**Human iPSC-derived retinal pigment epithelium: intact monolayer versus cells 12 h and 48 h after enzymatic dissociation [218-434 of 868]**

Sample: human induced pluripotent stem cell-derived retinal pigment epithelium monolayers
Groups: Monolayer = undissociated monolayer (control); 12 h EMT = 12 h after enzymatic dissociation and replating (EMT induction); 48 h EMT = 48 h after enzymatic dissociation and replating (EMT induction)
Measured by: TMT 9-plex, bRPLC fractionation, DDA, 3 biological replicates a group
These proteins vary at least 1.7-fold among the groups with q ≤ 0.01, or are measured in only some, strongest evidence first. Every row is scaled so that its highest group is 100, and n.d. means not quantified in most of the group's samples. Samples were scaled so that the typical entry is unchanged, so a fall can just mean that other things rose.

C1R – Complement C1r subcomponent [P00736]	Monolayer = 100, 12 h EMT = 40, 48 h EMT = 49
LOXL1 – Lysyl oxidase homolog 1 [Q08397]	Monolayer = 100, 12 h EMT = 40, 48 h EMT = 57
ABCA2 – ATP-binding cassette sub-family A member 2 [Q9BZC7]	Monolayer = 100, 12 h EMT = 59, 48 h EMT = 40
HMGCS1 – Hydroxymethylglutaryl-CoA synthase, cytoplasmic [Q01581]	Monolayer = 40, 12 h EMT = 71, 48 h EMT = 100
SGCE – Epsilon-sarcoglycan [O43556]	Monolayer = 100, 12 h EMT = 43, 48 h EMT = 40
AKAP12 – A-kinase anchor protein 12 [Q02952]	Monolayer = 40, 12 h EMT = 100, 48 h EMT = 88
HSPG2 – Basement membrane-specific heparan sulfate proteoglycan core protein [P98160]	Monolayer = 100, 12 h EMT = 40, 48 h EMT = 53
LPL – Lipoprotein lipase [P06858]	Monolayer = 100, 12 h EMT = 36, 48 h EMT = 43
LY75/CD302 – Lymphocyte antigen 75 [O60449]	Monolayer = 100, 12 h EMT = 42, 48 h EMT = 37
FANCI – Fanconi anemia group I protein [Q9NVI1]	Monolayer = 40, 12 h EMT = 44, 48 h EMT = 100
GPATCH4 – G patch domain-containing protein 4 [Q5T3I0]	Monolayer = 40, 12 h EMT = 100, 48 h EMT = 81
CHADL – Chondroadherin-like protein [Q6NUI6]	Monolayer = 100, 12 h EMT = 40, 48 h EMT = 35
S100A16 – Protein S100-A16 [Q96FQ6]	Monolayer = 41, 12 h EMT = 100, 48 h EMT = 81
PLAUR – Urokinase plasminogen activator surface receptor [Q03405]	Monolayer = 39, 12 h EMT = 100, 48 h EMT = 74
IRAK2 – Interleukin-1 receptor-associated kinase-like 2 [O43187]	Monolayer = 39, 12 h EMT = 100, 48 h EMT = 61
KIF11 – Kinesin-like protein KIF11 [P52732]	Monolayer = 37, 12 h EMT = 37, 48 h EMT = 100
NCSTN – Nicastrin [Q92542]	Monolayer = 100, 12 h EMT = 61, 48 h EMT = 40
DDX55 – ATP-dependent RNA helicase DDX55 [Q8NHQ9]	Monolayer = 100, 12 h EMT = 41, 48 h EMT = 44
LAMA2 – Laminin subunit alpha-2 [P24043]	Monolayer = 100, 12 h EMT = 50, 48 h EMT = 41
DGKG – Diacylglycerol kinase gamma [P49619]	Monolayer = 100, 12 h EMT = 38, 48 h EMT = 86
ABHD3 – Phospholipase ABHD3 [Q8WU67]	Monolayer = 47, 12 h EMT = 35, 48 h EMT = 100
GJA1 – Gap junction alpha-1 protein [P17302]	Monolayer = 100, 12 h EMT = 46, 48 h EMT = 42
POLA1 – DNA polymerase alpha catalytic subunit [P09884]	Monolayer = 41, 12 h EMT = 47, 48 h EMT = 100
CELSR2 – Cadherin EGF LAG seven-pass G-type receptor 2 [Q9HCU4]	Monolayer = 100, 12 h EMT = 50, 48 h EMT = 41
LRRC17 – Leucine-rich repeat-containing protein 17 [Q8N6Y2]	Monolayer = 100, 12 h EMT = 41, 48 h EMT = 61
MYH8 – Myosin-8 [P13535]	Monolayer = 100, 12 h EMT = 42, 48 h EMT = 42
ZNHIT6 – Box C/D snoRNA protein 1 [Q9NWK9]	Monolayer = 37, 12 h EMT = 100, 48 h EMT = 79
RARRES2 – Retinoic acid receptor responder protein 2 [Q99969]	Monolayer = 100, 12 h EMT = 37, 48 h EMT = 74
ALCAM – CD166 antigen [Q13740]	Monolayer = 42, 12 h EMT = 46, 48 h EMT = 100
CPE – Carboxypeptidase E [P16870]	Monolayer = 100, 12 h EMT = 44, 48 h EMT = 34
PRNP – Major prion protein [P04156]	Monolayer = 100, 12 h EMT = 42, 48 h EMT = 43
BCO1 – Beta,beta-carotene 15,15'-dioxygenase [Q9HAY6]	Monolayer = 100, 12 h EMT = 69, 48 h EMT = 41
S100A10 – Protein S100-A10 [P60903]	Monolayer = 39, 12 h EMT = 65, 48 h EMT = 100
LDLR – Low-density lipoprotein receptor [P01130]	Monolayer = 42, 12 h EMT = 82, 48 h EMT = 100
SFN – 14-3-3 protein sigma [P31947]	Monolayer = 42, 12 h EMT = 100, 48 h EMT = 91
GFRA1 – GDNF family receptor alpha-1 [P56159]	Monolayer = 33, 12 h EMT = 46, 48 h EMT = 100
SPOCK3 – Testican-3 [Q9BQ16]	Monolayer = 100, 12 h EMT = 40, 48 h EMT = 49
MYRIP – Rab effector MyRIP [Q8NFW9]	Monolayer = 100, 12 h EMT = 66, 48 h EMT = 41
ITGA3 – Integrin alpha-3 [P26006]	Monolayer = 41, 12 h EMT = 64, 48 h EMT = 100
PRSS33 – Serine protease 33 [Q8NF86]	Monolayer = 100, 12 h EMT = 57, 48 h EMT = 41
FOSL2 – Fos-related antigen 2 [P15408]	Monolayer = 39, 12 h EMT = 100, 48 h EMT = 84
AGRN – Agrin [O00468]	Monolayer = 100, 12 h EMT = 41, 48 h EMT = 64
NPM3 – Nucleoplasmin-3 [O75607]	Monolayer = 41, 12 h EMT = 70, 48 h EMT = 100
SLC38A3 – Sodium-coupled neutral amino acid transporter 3 [Q99624]	Monolayer = 100, 12 h EMT = 52, 48 h EMT = 42
COL8A2 – Collagen alpha-2(VIII) chain [P25067]	Monolayer = 100, 12 h EMT = 45, 48 h EMT = 39
TUBB3 – Tubulin beta-3 chain [Q13509]	Monolayer = 42, 12 h EMT = 51, 48 h EMT = 100
SEMA3A – Semaphorin-3A [Q14563]	Monolayer = 100, 12 h EMT = 41, 48 h EMT = 52
ARHGEF28 – Rho guanine nucleotide exchange factor 28 [Q8N1W1]	Monolayer = 39, 12 h EMT = 59, 48 h EMT = 100
PLIN4 – Perilipin-4 [Q96Q06]	Monolayer = 100, 12 h EMT = 71, 48 h EMT = 42
PRUNE2 – Protein prune homolog 2 [Q8WUY3]	Monolayer = 90, 12 h EMT = 39, 48 h EMT = 100
SAMD4A – Protein Smaug homolog 1 [Q9UPU9]	Monolayer = 37, 12 h EMT = 100, 48 h EMT = 58
SQSTM1 – Sequestosome-1 [Q13501]	Monolayer = 43, 12 h EMT = 100, 48 h EMT = 81
SLC43A3 – Equilibrative nucleobase transporter 1 [Q8NBI5]	Monolayer = 33, 12 h EMT = 56, 48 h EMT = 100
B3GNT9 – UDP-GlcNAc:betaGal beta-1,3-N-acetylglucosaminyltransferase 9 [Q6UX72]	Monolayer = 100, 12 h EMT = 38, 48 h EMT = 55
DIAPH3 – Protein diaphanous homolog 3 [Q9NSV4]	Monolayer = 43, 12 h EMT = 50, 48 h EMT = 100
FN1 – Fibronectin [P02751]	Monolayer = 70, 12 h EMT = 43, 48 h EMT = 100
ATP1A3 – Sodium/potassium-transporting ATPase subunit alpha-3 [P13637]	Monolayer = 100, 12 h EMT = 74, 48 h EMT = 43
PCMTD2 – Protein-L-isoaspartate O-methyltransferase domain-containing protein 2 [Q9NV79]	Monolayer = 89, 12 h EMT = 37, 48 h EMT = 100
DUT – Deoxyuridine 5'-triphosphate nucleotidohydrolase, mitochondrial [P33316]	Monolayer = 50, 12 h EMT = 43, 48 h EMT = 100
CILP2 – Cartilage intermediate layer protein 2 [Q8IUL8]	Monolayer = 100, 12 h EMT = 50, 48 h EMT = 43
SLC16A8 – Monocarboxylate transporter 3 [O95907]	Monolayer = 100, 12 h EMT = 58, 48 h EMT = 39
CD44 – CD44 antigen [P16070]	Monolayer = 43, 12 h EMT = 78, 48 h EMT = 100
SERPINB2 – Plasminogen activator inhibitor 2 [P05120]	Monolayer = 42, 12 h EMT = 100, 48 h EMT = 77
CADM2 – Cell adhesion molecule 2 [Q8N3J6]	Monolayer = 100, 12 h EMT = 63, 48 h EMT = 40
MYH3 – Myosin-3 [P11055]	Monolayer = 100, 12 h EMT = 44, 48 h EMT = 46
CHEK1 – Serine/threonine-protein kinase Chk1 [O14757]	Monolayer = 43, 12 h EMT = 80, 48 h EMT = 100
PENK – Proenkephalin-A [P01210]	Monolayer = 42, 12 h EMT = 72, 48 h EMT = 100
LGALS3BP – Galectin-3-binding protein [Q08380]	Monolayer = 100, 12 h EMT = 54, 48 h EMT = 43
ABHD2 – Monoacylglycerol lipase ABHD2 [P08910]	Monolayer = 46, 12 h EMT = 100, 48 h EMT = 44
ASAH1 – Acid ceramidase [Q13510]	Monolayer = 100, 12 h EMT = 67, 48 h EMT = 43
GLUL – Glutamine synthetase [P15104]	Monolayer = 100, 12 h EMT = 64, 48 h EMT = 43
NPRL3 – GATOR1 complex protein NPRL3 [Q12980]	Monolayer = 62, 12 h EMT = 35, 48 h EMT = 100
PRC1 – Protein regulator of cytokinesis 1 [O43663]	Monolayer = 44, 12 h EMT = 51, 48 h EMT = 100
MYO1B – Unconventional myosin-Ib [O43795]	Monolayer = 43, 12 h EMT = 74, 48 h EMT = 100
GAP43 – Neuromodulin [P17677]	Monolayer = 100, 12 h EMT = 65, 48 h EMT = 42
ACP5 – Tartrate-resistant acid phosphatase type 5 [P13686]	Monolayer = 100, 12 h EMT = 56, 48 h EMT = 42
METRNL – Meteorin-like protein [Q641Q3]	Monolayer = 100, 12 h EMT = 43, 48 h EMT = 53
MAP2K3 – Dual specificity mitogen-activated protein kinase kinase 3 [P46734]	Monolayer = 43, 12 h EMT = 100, 48 h EMT = 70
FAM13A – Protein FAM13A [O94988]	Monolayer = 100, 12 h EMT = 53, 48 h EMT = 40
LAMA5 – Laminin subunit alpha-5 [O15230]	Monolayer = 100, 12 h EMT = 44, 48 h EMT = 50
MARCKS – Myristoylated alanine-rich C-kinase substrate [P29966]	Monolayer = 44, 12 h EMT = 49, 48 h EMT = 100
ITGA5 – Integrin alpha-5 [P08648]	Monolayer = 44, 12 h EMT = 88, 48 h EMT = 100
CAVIN1 – Caveolae-associated protein 1 [Q6NZI2]	Monolayer = 43, 12 h EMT = 67, 48 h EMT = 100
CHRNA3 – Neuronal acetylcholine receptor subunit alpha-3 [P32297]	Monolayer = 100, 12 h EMT = 40, 48 h EMT = 44
PCSK5 – Proprotein convertase subtilisin/kexin type 5 [Q92824]	Monolayer = 100, 12 h EMT = 44, 48 h EMT = 47
CDH3 – Cadherin-3 [P22223]	Monolayer = 100, 12 h EMT = 44, 48 h EMT = 47
FLRT3 – Leucine-rich repeat transmembrane protein FLRT3 [Q9NZU0]	Monolayer = 100, 12 h EMT = 55, 48 h EMT = 44
CST3 – Cystatin-C [P01034]	Monolayer = 100, 12 h EMT = 49, 48 h EMT = 42
PTP4A3 – Protein tyrosine phosphatase type IVA 3 [O75365]	Monolayer = 100, 12 h EMT = 59, 48 h EMT = 44
NUF2 – Kinetochore protein Nuf2 [Q9BZD4]	Monolayer = 52, 12 h EMT = 40, 48 h EMT = 100
SMOC1 – SPARC-related modular calcium-binding protein 1 [Q9H4F8]	Monolayer = 100, 12 h EMT = 40, 48 h EMT = 39
DCBLD2 – Discoidin, CUB and LCCL domain-containing protein 2 [Q96PD2]	Monolayer = 44, 12 h EMT = 53, 48 h EMT = 100
TGM2 – Protein-glutamine gamma-glutamyltransferase 2 [P21980]	Monolayer = 44, 12 h EMT = 75, 48 h EMT = 100
KNTC1 – Kinetochore-associated protein 1 [P50748]	Monolayer = 43, 12 h EMT = 44, 48 h EMT = 100
CNN3 – Calponin-3 [Q15417]	Monolayer = 44, 12 h EMT = 83, 48 h EMT = 100
GPC6 – Glypican-6 [Q9Y625]	Monolayer = 100, 12 h EMT = 44, 48 h EMT = 99
OPCML/NTM – Opioid-binding protein/cell adhesion molecule [Q14982]	Monolayer = 100, 12 h EMT = 50, 48 h EMT = 42
SEMA3C – Semaphorin-3C [Q99985]	Monolayer = 100, 12 h EMT = 45, 48 h EMT = 56
ABLIM2 – Actin-binding LIM protein 2 [Q6H8Q1]	Monolayer = 54, 12 h EMT = 38, 48 h EMT = 100
DDR2 – Discoidin domain-containing receptor 2 [Q16832]	Monolayer = 100, 12 h EMT = 44, 48 h EMT = 83
MB – Myoglobin [P02144]	Monolayer = 100, 12 h EMT = 48, 48 h EMT = 41
CCDC86 – Coiled-coil domain-containing protein 86 [Q9H6F5]	Monolayer = 44, 12 h EMT = 100, 48 h EMT = 74
MSMO1 – Methylsterol monooxygenase 1 [Q15800]	Monolayer = 45, 12 h EMT = 52, 48 h EMT = 100
CAPN2 – Calpain-2 catalytic subunit [P17655]	Monolayer = 44, 12 h EMT = 68, 48 h EMT = 100
ANOS1 – Anosmin-1 [P23352]	Monolayer = 100, 12 h EMT = 45, 48 h EMT = 49
POLD3 – DNA polymerase delta subunit 3 [Q15054]	Monolayer = 45, 12 h EMT = 59, 48 h EMT = 100
S100A2 – Protein S100-A2 [P29034]	Monolayer = 38, 12 h EMT = 100, 48 h EMT = 88
CLDN3 – Claudin-3 [O15551]	Monolayer = 100, 12 h EMT = 46, 48 h EMT = 42
KLHL3 – Kelch-like protein 3 [Q9UH77]	Monolayer = 100, 12 h EMT = 62, 48 h EMT = 44
SPAST – Spastin [Q9UBP0]	Monolayer = 94, 12 h EMT = 40, 48 h EMT = 100
MDK – Midkine [P21741]	Monolayer = 100, 12 h EMT = 35, 48 h EMT = 46
ITPR3 – Inositol 1,4,5-trisphosphate-gated calcium channel ITPR3 [Q14573]	Monolayer = 45, 12 h EMT = 55, 48 h EMT = 100
SGCD – Delta-sarcoglycan [Q92629]	Monolayer = 100, 12 h EMT = 54, 48 h EMT = 45
GSTA1/GSTA2 – Glutathione S-transferase A1 [P08263]	Monolayer = 100, 12 h EMT = 79, 48 h EMT = 44
LIN7A – Protein lin-7 homolog A [O14910]	Monolayer = 100, 12 h EMT = 64, 48 h EMT = 45
NELL2 – Protein kinase C-binding protein NELL2 [Q99435]	Monolayer = 100, 12 h EMT = 51, 48 h EMT = 43
PTGFRN – Prostaglandin F2 receptor negative regulator [Q9P2B2]	Monolayer = 100, 12 h EMT = 46, 48 h EMT = 50
WNT2B – Protein Wnt-2b [Q93097]	Monolayer = 100, 12 h EMT = 45, 48 h EMT = 63
FNDC1 – Fibronectin type III domain-containing protein 1 [Q4ZHG4]	Monolayer = 44, 12 h EMT = 81, 48 h EMT = 100
CPVL – Probable serine carboxypeptidase CPVL [Q9H3G5]	Monolayer = 100, 12 h EMT = 69, 48 h EMT = 45
RP2 – Protein XRP2 [O75695]	Monolayer = 100, 12 h EMT = 38, 48 h EMT = 66
ZFP36L1 – mRNA decay activator protein ZFP36L1 [Q07352]	Monolayer = 43, 12 h EMT = 100, 48 h EMT = 56
CYP4F12 – Cytochrome P450 4F12 [Q9HCS2]	Monolayer = 51, 12 h EMT = 40, 48 h EMT = 100
HAUS8 – HAUS augmin-like complex subunit 8 [Q9BT25]	Monolayer = 45, 12 h EMT = 67, 48 h EMT = 100
SERPINI1 – Neuroserpin [Q99574]	Monolayer = 100, 12 h EMT = 46, 48 h EMT = 37
ENTPD8 – Ectonucleoside triphosphate diphosphohydrolase 8 [Q5MY95]	Monolayer = 100, 12 h EMT = 72, 48 h EMT = 40
SPATS2L – SPATS2-like protein [Q9NUQ6]	Monolayer = 46, 12 h EMT = 68, 48 h EMT = 100
CHAF1B – Chromatin assembly factor 1 subunit B [Q13112]	Monolayer = 42, 12 h EMT = 56, 48 h EMT = 100
NQO1 – NAD(P)H dehydrogenase [quinone] 1 [P15559]	Monolayer = 45, 12 h EMT = 68, 48 h EMT = 100
BZW1 – eIF5-mimic protein 2 [Q7L1Q6]	Monolayer = 46, 12 h EMT = 84, 48 h EMT = 100
AHNAK2 – Protein AHNAK2 [Q8IVF2]	Monolayer = 48, 12 h EMT = 47, 48 h EMT = 100
ANXA3 – Annexin A3 [P12429]	Monolayer = 46, 12 h EMT = 59, 48 h EMT = 100
MEGF9 – Multiple epidermal growth factor-like domains protein 9 [Q9H1U4]	Monolayer = 100, 12 h EMT = 50, 48 h EMT = 41
PDGFD – Platelet-derived growth factor D [Q9GZP0]	Monolayer = 100, 12 h EMT = 42, 48 h EMT = 41
SEMA3B – Semaphorin-3B [Q13214]	Monolayer = 100, 12 h EMT = 47, 48 h EMT = 50
RC3H2 – Roquin-2 [Q9HBD1]	Monolayer = 97, 12 h EMT = 33, 48 h EMT = 100
APLP1 – Amyloid beta precursor like protein 1 [P51693]	Monolayer = 100, 12 h EMT = 53, 48 h EMT = 40
SERPING1 – Plasma protease C1 inhibitor [P05155]	Monolayer = 100, 12 h EMT = 58, 48 h EMT = 46
SHANK2 – SH3 and multiple ankyrin repeat domains protein 2 [Q9UPX8]	Monolayer = 100, 12 h EMT = 60, 48 h EMT = 46
RNF13 – E3 ubiquitin-protein ligase RNF13 [O43567]	Monolayer = 100, 12 h EMT = 66, 48 h EMT = 46
SAAL1 – Protein SAAL1 [Q96ER3]	Monolayer = 43, 12 h EMT = 62, 48 h EMT = 100
ROBO2 – Roundabout homolog 2 [Q9HCK4]	Monolayer = 100, 12 h EMT = 58, 48 h EMT = 42
HDAC7 – Histone deacetylase 7 [Q8WUI4]	Monolayer = 40, 12 h EMT = 98, 48 h EMT = 100
NAF1 – H/ACA ribonucleoprotein complex non-core subunit NAF1 [Q96HR8]	Monolayer = 39, 12 h EMT = 100, 48 h EMT = 67
STMN1 – Stathmin [P16949]	Monolayer = 49, 12 h EMT = 45, 48 h EMT = 100
VASN – Vasorin [Q6EMK4]	Monolayer = 100, 12 h EMT = 46, 48 h EMT = 65
SOX3 – Transcription factor SOX-3 [P41225]	Monolayer = 41, 12 h EMT = 100, 48 h EMT = 53
DNAJC3 – DnaJ homolog subfamily C member 3 [Q13217]	Monolayer = 100, 12 h EMT = 63, 48 h EMT = 46
SPON1 – Spondin-1 [Q9HCB6]	Monolayer = 100, 12 h EMT = 44, 48 h EMT = 57
CA14 – Carbonic anhydrase 14 [Q9ULX7]	Monolayer = 100, 12 h EMT = 60, 48 h EMT = 46
DSG2 – Desmoglein-2 [Q14126]	Monolayer = 76, 12 h EMT = 47, 48 h EMT = 100
IPO5 – Importin-5 [O00410]	Monolayer = 47, 12 h EMT = 71, 48 h EMT = 100
CA9 – Carbonic anhydrase 9 [Q16790]	Monolayer = 100, 12 h EMT = 62, 48 h EMT = 47
ITPKC – Inositol-trisphosphate 3-kinase C [Q96DU7]	Monolayer = 47, 12 h EMT = 100, 48 h EMT = 65
TNFRSF12A – Tumor necrosis factor receptor superfamily member 12A [Q9NP84]	Monolayer = 47, 12 h EMT = 100, 48 h EMT = 63
FAM234A – Protein FAM234A [Q9H0X4]	Monolayer = 97, 12 h EMT = 38, 48 h EMT = 100
VAT1L – Synaptic vesicle membrane protein VAT-1 homolog-like [Q9HCJ6]	Monolayer = 100, 12 h EMT = 77, 48 h EMT = 47
SLC1A4 – Neutral amino acid transporter A [P43007]	Monolayer = 54, 12 h EMT = 44, 48 h EMT = 100
ANKIB1 – Ankyrin repeat and IBR domain-containing protein 1 [Q9P2G1]	Monolayer = 54, 12 h EMT = 43, 48 h EMT = 100
SFRP1 – Secreted frizzled-related protein 1 [Q8N474]	Monolayer = 100, 12 h EMT = 46, 48 h EMT = 48
HAUS1 – HAUS augmin-like complex subunit 1 [Q96CS2]	Monolayer = 47, 12 h EMT = 65, 48 h EMT = 100
CEP152 – Centrosomal protein of 152 kDa [O94986]	Monolayer = 87, 12 h EMT = 41, 48 h EMT = 100
TM7SF3 – Transmembrane 7 superfamily member 3 [Q9NS93]	Monolayer = 100, 12 h EMT = 66, 48 h EMT = 47
TUBB6 – Tubulin beta-6 chain [Q9BUF5]	Monolayer = 47, 12 h EMT = 68, 48 h EMT = 100
APP – Amyloid-beta precursor protein [P05067]	Monolayer = 100, 12 h EMT = 48, 48 h EMT = 50
OC90 – Otoconin-90 [Q02509]	Monolayer = 100, 12 h EMT = 54, 48 h EMT = 42
WDR12 – Ribosome biogenesis protein WDR12 [Q9GZL7]	Monolayer = 47, 12 h EMT = 83, 48 h EMT = 100
PTTG1IP – Pituitary tumor-transforming gene 1 protein-interacting protein [P53801]	Monolayer = 100, 12 h EMT = 66, 48 h EMT = 47
SLC16A3 – Monocarboxylate transporter 4 [O15427]	Monolayer = 100, 12 h EMT = 58, 48 h EMT = 48
UHRF1 – E3 ubiquitin-protein ligase UHRF1 [Q96T88]	Monolayer = 47, 12 h EMT = 80, 48 h EMT = 100
HHATL – Protein-cysteine N-palmitoyltransferase HHAT-like protein [Q9HCP6]	Monolayer = 100, 12 h EMT = 59, 48 h EMT = 46
LIMD2 – LIM domain-containing protein 2 [Q9BT23]	Monolayer = 46, 12 h EMT = 61, 48 h EMT = 100
MXRA5 – Matrix-remodeling-associated protein 5 [Q9NR99]	Monolayer = 100, 12 h EMT = 40, 48 h EMT = 61
CYP4V2 – Cytochrome P450 4V2 [Q6ZWL3]	Monolayer = 100, 12 h EMT = 62, 48 h EMT = 43
FSBP – Fibrinogen silencer-binding protein [O95073]	Monolayer = 100, 12 h EMT = 62, 48 h EMT = 45
BTF3 – Transcription factor BTF3 [P20290]	Monolayer = 48, 12 h EMT = 93, 48 h EMT = 100
SERPINE1 – Plasminogen activator inhibitor 1 [P05121]	Monolayer = 47, 12 h EMT = 100, 48 h EMT = 70
WDR17 – WD repeat-containing protein 17 [Q8IZU2]	Monolayer = 41, 12 h EMT = 100, 48 h EMT = 60
CAT – Catalase [P04040]	Monolayer = 100, 12 h EMT = 53, 48 h EMT = 48
UTP14A – U3 small nucleolar RNA-associated protein 14 homolog A [Q9BVJ6]	Monolayer = 48, 12 h EMT = 86, 48 h EMT = 100
S100A11 – Protein S100-A11 [P31949]	Monolayer = 47, 12 h EMT = 66, 48 h EMT = 100
POLE – DNA polymerase epsilon catalytic subunit A [Q07864]	Monolayer = 48, 12 h EMT = 46, 48 h EMT = 100
ACOT7 – Cytosolic acyl coenzyme A thioester hydrolase [O00154]	Monolayer = 48, 12 h EMT = 59, 48 h EMT = 100
SARAF – Store-operated calcium entry-associated regulatory factor [Q96BY9]	Monolayer = 100, 12 h EMT = 57, 48 h EMT = 48
FADS3 – Fatty acid desaturase 3 [Q9Y5Q0]	Monolayer = 100, 12 h EMT = 65, 48 h EMT = 48
YBX3 – Y-box-binding protein 3 [P16989]	Monolayer = 49, 12 h EMT = 89, 48 h EMT = 100
IGSF3 – Immunoglobulin superfamily member 3 [O75054]	Monolayer = 100, 12 h EMT = 47, 48 h EMT = 65
CLN3 – Battenin [Q13286]	Monolayer = 100, 12 h EMT = 60, 48 h EMT = 48
SQLE – Squalene monooxygenase [Q14534]	Monolayer = 48, 12 h EMT = 62, 48 h EMT = 100
SLC27A6 – Long-chain fatty acid transport protein 6 [Q9Y2P4]	Monolayer = 100, 12 h EMT = 72, 48 h EMT = 48
DNMT1 – DNA (cytosine-5)-methyltransferase 1 [P26358]	Monolayer = 48, 12 h EMT = 87, 48 h EMT = 100
ERBB4 – Receptor tyrosine-protein kinase erbB-4 [Q15303]	Monolayer = 100, 12 h EMT = 47, 48 h EMT = 45
LMBRD1 – Lysosomal cobalamin transport escort protein LMBD1 [Q9NUN5]	Monolayer = 100, 12 h EMT = 67, 48 h EMT = 48
MAP9 – Microtubule-associated protein 9 [Q49MG5]	Monolayer = 100, 12 h EMT = 47, 48 h EMT = 66
STC1 – Stanniocalcin-1 [P52823]	Monolayer = 100, 12 h EMT = 47, 48 h EMT = 49
GNL2 – Nucleolar GTP-binding protein 2 [Q13823]	Monolayer = 49, 12 h EMT = 100, 48 h EMT = 82
PKP4 – Plakophilin-4 [Q99569]	Monolayer = 100, 12 h EMT = 65, 48 h EMT = 48
CKM – Creatine kinase M-type [P06732]	Monolayer = 100, 12 h EMT = 43, 48 h EMT = 41
TSPAN6 – Tetraspanin-6 [O43657]	Monolayer = 100, 12 h EMT = 62, 48 h EMT = 48
HELLS – Lymphoid-specific helicase [Q9NRZ9]	Monolayer = 48, 12 h EMT = 75, 48 h EMT = 100
WEE1 – Wee1-like protein kinase [P30291]	Monolayer = 46, 12 h EMT = 100, 48 h EMT = 56
CAPRIN1 – Caprin-1 [Q14444]	Monolayer = 48, 12 h EMT = 78, 48 h EMT = 100
SLC2A1 – Solute carrier family 2, facilitated glucose transporter member 1 [P11166]	Monolayer = 100, 12 h EMT = 62, 48 h EMT = 48
CSF1 – Macrophage colony-stimulating factor 1 [P09603]	Monolayer = 100, 12 h EMT = 68, 48 h EMT = 46
TPT1 – Translationally-controlled tumor protein [P13693]	Monolayer = 49, 12 h EMT = 100, 48 h EMT = 90
MYOF – Myoferlin [Q9NZM1]	Monolayer = 49, 12 h EMT = 63, 48 h EMT = 100
SLC39A14 – Metal cation symporter ZIP14 [Q15043]	Monolayer = 49, 12 h EMT = 84, 48 h EMT = 100
TYRP1 – 5,6-dihydroxyindole-2-carboxylic acid oxidase [P17643]	Monolayer = 100, 12 h EMT = 73, 48 h EMT = 49
CCN2 – CCN family member 2 [P29279]	Monolayer = 47, 12 h EMT = 100, 48 h EMT = 59
UCK2 – Uridine-cytidine kinase 2 [Q9BZX2]	Monolayer = 49, 12 h EMT = 100, 48 h EMT = 73
CYP27A1 – Sterol 26-hydroxylase, mitochondrial [Q02318]	Monolayer = 100, 12 h EMT = 71, 48 h EMT = 49
CA5B – Carbonic anhydrase 5B, mitochondrial [Q9Y2D0]	Monolayer = 100, 12 h EMT = 76, 48 h EMT = 49
LRRC42 – Leucine-rich repeat-containing protein 42 [Q9Y546]	Monolayer = 50, 12 h EMT = 45, 48 h EMT = 100
NEO1 – Neogenin [Q92859]	Monolayer = 100, 12 h EMT = 49, 48 h EMT = 66
MAN1C1 – Mannosyl-oligosaccharide 1,2-alpha-mannosidase IC [Q9NR34]	Monolayer = 100, 12 h EMT = 49, 48 h EMT = 51
SDF4 – 45 kDa calcium-binding protein [Q9BRK5]	Monolayer = 45, 12 h EMT = 52, 48 h EMT = 100
SERPINA3 – Alpha-1-antichymotrypsin [P01011]	Monolayer = 100, 12 h EMT = 71, 48 h EMT = 47